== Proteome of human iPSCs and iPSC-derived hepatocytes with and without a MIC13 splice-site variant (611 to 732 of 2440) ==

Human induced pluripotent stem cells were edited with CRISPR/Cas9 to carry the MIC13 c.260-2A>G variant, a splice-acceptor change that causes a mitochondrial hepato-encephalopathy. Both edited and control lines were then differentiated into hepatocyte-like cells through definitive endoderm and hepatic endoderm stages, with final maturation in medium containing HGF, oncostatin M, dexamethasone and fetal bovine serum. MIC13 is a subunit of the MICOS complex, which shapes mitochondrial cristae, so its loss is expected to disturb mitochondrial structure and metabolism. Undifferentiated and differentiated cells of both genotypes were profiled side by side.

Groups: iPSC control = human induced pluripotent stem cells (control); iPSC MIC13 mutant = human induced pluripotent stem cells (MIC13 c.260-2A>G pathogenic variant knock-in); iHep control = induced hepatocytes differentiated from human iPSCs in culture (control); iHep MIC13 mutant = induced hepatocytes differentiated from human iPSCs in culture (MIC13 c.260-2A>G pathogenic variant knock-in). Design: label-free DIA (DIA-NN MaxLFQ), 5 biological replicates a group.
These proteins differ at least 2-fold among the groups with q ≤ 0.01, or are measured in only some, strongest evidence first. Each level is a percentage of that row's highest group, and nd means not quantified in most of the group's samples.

Gene	Protein	iPSC control	iPSC MIC13 mutant	iHep control	iHep MIC13 mutant
ATP9A	Probable phospholipid-transporting ATPase IIA	nd	15	100	98
GSR	Glutathione reductase, mitochondrial	30	39	100	81
CCN1	CCN family member 1	50	23	100	53
GSPT1	Eukaryotic peptide chain release factor GTP-binding subunit ERF3A	92	100	32	35
ZNF574	Zinc finger protein 574	83	100	21	nd
GPR107	Protein GPR107	37	36	100	100
FHL1	Four and a half LIM domains protein 1	96	100	37	16
CLIP1	CAP-Gly domain-containing linker protein 1	29	30	100	76
SLIRP	SRA stem-loop-interacting RNA-binding protein, mitochondrial	100	86	32	36
IMPDH2	Inosine-5'-monophosphate dehydrogenase 2	85	100	36	34
IGF2BP2	Insulin-like growth factor 2 mRNA-binding protein 2	28	33	94	100
ZNF845	Zinc finger protein 845	100	78	27	30
TECR	Very-long-chain enoyl-CoA reductase	36	31	100	94
KNOP1	Lysine-rich nucleolar protein 1	100	88	28	28
RAB14	Ras-related protein Rab-14	41	33	96	100
DCXR	L-xylulose reductase	29	23	100	92
MRFAP1	MORF4 family-associated protein 1	93	100	26	24
L1RE1	LINE-1 retrotransposable element ORF1 protein	100	63	27	nd
TMEM41A	Transmembrane protein 41A	32	23	97	100
IPO4	Importin-4	74	100	28	23
GOLGA5	Golgin subfamily A member 5	41	35	100	98
MTHFD1L	Monofunctional C1-tetrahydrofolate synthase, mitochondrial	100	100	32	34
TNPO3	Transportin-3	94	100	34	38
POLRMT	DNA-directed RNA polymerase, mitochondrial	100	84	33	27
IPO9	Importin-9	65	100	25	28
PRKCZ	Protein kinase C zeta type	30	32	94	100
XPO5	Exportin-5	78	100	33	35
ALPL	Alkaline phosphatase, tissue-nonspecific isozyme	100	82	19	22
ACACA	Acetyl-CoA carboxylase 1	85	100	27	28
ACOT13	Acyl-coenzyme A thioesterase 13	27	25	100	78
CCT6A	T-complex protein 1 subunit zeta	90	100	41	39
CSE1L	Exportin-2	78	100	29	32
S100A11	Protein S100-A11	22	32	81	100
PCCA	Propionyl-CoA carboxylase alpha chain, mitochondrial	35	35	89	100
FEN1	Flap endonuclease 1	87	100	32	30
LACTB	Serine beta-lactamase-like protein LACTB, mitochondrial	28	31	100	85
YBX3	Y-box-binding protein 3	100	86	18	22
DTNA	Dystrobrevin alpha	25	19	100	85
ZMYM4	Zinc finger MYM-type protein 4	98	100	29	48
ANXA5	Annexin A5	31	40	99	100
MAT2B	Methionine adenosyltransferase 2 subunit beta	89	100	37	31
ITGAV	Integrin alpha-V	36	31	100	95
CASK	Peripheral plasma membrane protein CASK	37	38	83	100
MEX3A	RNA-binding protein MEX3A	80	100	24	28
TM9SF4	Transmembrane 9 superfamily member 4	35	32	91	100
SPR	Sepiapterin reductase	nd	20	84	100
NME1	Nucleoside diphosphate kinase A	93	100	29	35
CORO1A	Coronin-1A	21	nd	59	100
RRAS	Ras-related protein R-Ras	40	21	99	100
GOLGA4	Golgin subfamily A member 4	50	34	100	99
ARL15	ADP-ribosylation factor-like protein 15	24	30	93	100
ZNF773	Zinc finger protein 773	100	79	28	28
GALNS	N-acetylgalactosamine-6-sulfatase	25	28	84	100
CD46	Membrane cofactor protein	33	20	70	100
OCLN	Occludin	36	34	100	96
DHX36	ATP-dependent DNA/RNA helicase DHX36	98	100	35	35
ORC2	Origin recognition complex subunit 2	100	95	25	23
IQGAP2	Ras GTPase-activating-like protein IQGAP2	35	32	87	100
PRMT5	Protein arginine N-methyltransferase 5	77	100	33	29
ACAD10	Acyl-CoA dehydrogenase family member 10	30	29	70	100
DSP	Desmoplakin	44	32	92	100
SLC25A24	Mitochondrial adenyl nucleotide antiporter SLC25A24	35	33	98	100
TNFRSF8	Tumor necrosis factor receptor superfamily member 8	100	17	nd	nd
SUGP1	SURP and G-patch domain-containing protein 1	100	88	33	25
TOB2	Protein Tob2	80	100	22	34
HADHB	Trifunctional enzyme subunit beta, mitochondrial	36	35	84	100
LAMC1	Laminin subunit gamma-1	39	35	100	81
ARID3B	AT-rich interactive domain-containing protein 3B	100	98	28	25
ACO1	Cytoplasmic aconitate hydratase	33	59	75	100
CAPG	Macrophage-capping protein	35	30	93	100
GALNT12	Polypeptide N-acetylgalactosaminyltransferase 12	40	32	91	100
GTF2F1	General transcription factor IIF subunit 1	100	97	46	35
SVIL	Supervillin	22	nd	86	100
SPRYD7	SPRY domain-containing protein 7	28	28	95	100
EHBP1	EH domain-binding protein 1	31	41	100	87
CCT2	T-complex protein 1 subunit beta	95	100	38	36
MYG1	MYG1 exonuclease	73	100	27	32
BASP1	Brain acid soluble protein 1	23	18	100	89
EPB41L5	Band 4.1-like protein 5	56	35	100	98
CLYBL	Citramalyl-CoA lyase, mitochondrial	nd	21	97	100
ARF4	ADP-ribosylation factor 4	27	23	92	100
POLD1	DNA polymerase delta catalytic subunit	83	100	30	25
RRP1B	Ribosomal RNA processing protein 1 homolog B	100	80	37	35
CENPV	Centromere protein V	31	42	70	100
AP1M1	AP-1 complex subunit mu-1	41	38	93	100
FAM177A1	Protein FAM177A1	20	20	100	72
CLU	Clusterin	44	28	100	75
MRM1	rRNA methyltransferase 1, mitochondrial	100	65	30	24
GBA1	Lysosomal acid glucosylceramidase	36	35	94	100
SURF6	Surfeit locus protein 6	100	78	31	33
AARSD1	Alanyl-tRNA editing protein Aarsd1	84	100	26	29
SLC3A2	Amino acid transporter heavy chain SLC3A2	60	35	88	100
ABHD10	Palmitoyl-protein thioesterase ABHD10, mitochondrial	38	29	85	100
VANGL2	Vang-like protein 2	100	74	29	29
ZNF141	Zinc finger protein 141	100	82	21	24
SDAD1	Protein SDA1 homolog	100	69	29	27
APOOL	MICOS complex subunit MIC27	29	28	100	46
CALU	Calumenin	36	31	100	100
STX16	Syntaxin-16	40	33	100	98
FOXK2	Forkhead box protein K2	93	100	32	36
ARSL	Arylsulfatase L	72	21	81	100
NEU1	Sialidase-1	44	32	100	95
PEX11B	Peroxisomal membrane protein 11B	32	35	80	100
ENPP4	Bis(5'-adenosyl)-triphosphatase ENPP4	28	34	84	100
DDX31	ATP-dependent DNA helicase DDX31	100	65	29	32
HADHA	Trifunctional enzyme subunit alpha, mitochondrial	37	37	98	100
PGM3	Phosphoacetylglucosamine mutase	33	45	95	100
HMGB1	High mobility group protein B1	80	100	32	31
NID1	Nidogen-1	24	26	85	100
WWP2	NEDD4-like E3 ubiquitin-protein ligase WWP2	100	91	39	29
ABCF2	ATP-binding cassette sub-family F member 2	100	97	34	34
ZNF121	Zinc finger protein 121	100	91	25	24
RNF170	E3 ubiquitin-protein ligase RNF170	31	32	74	100
FABP5	Fatty acid-binding protein 5	100	82	34	39
DEGS1	Sphingolipid delta(4)-desaturase DES1	38	32	100	95
XRN2	5'-3' exoribonuclease 2	100	82	37	39
NOSIP	Nitric oxide synthase-interacting protein	100	100	35	34
HK2	Hexokinase-2	98	100	43	37
FASN	Fatty acid synthase	78	100	35	33
IKBIP	Inhibitor of nuclear factor kappa-B kinase-interacting protein	nd	25	85	100
SLC12A4	Solute carrier family 12 member 4	46	34	99	100
MDK	Midkine	43	32	64	100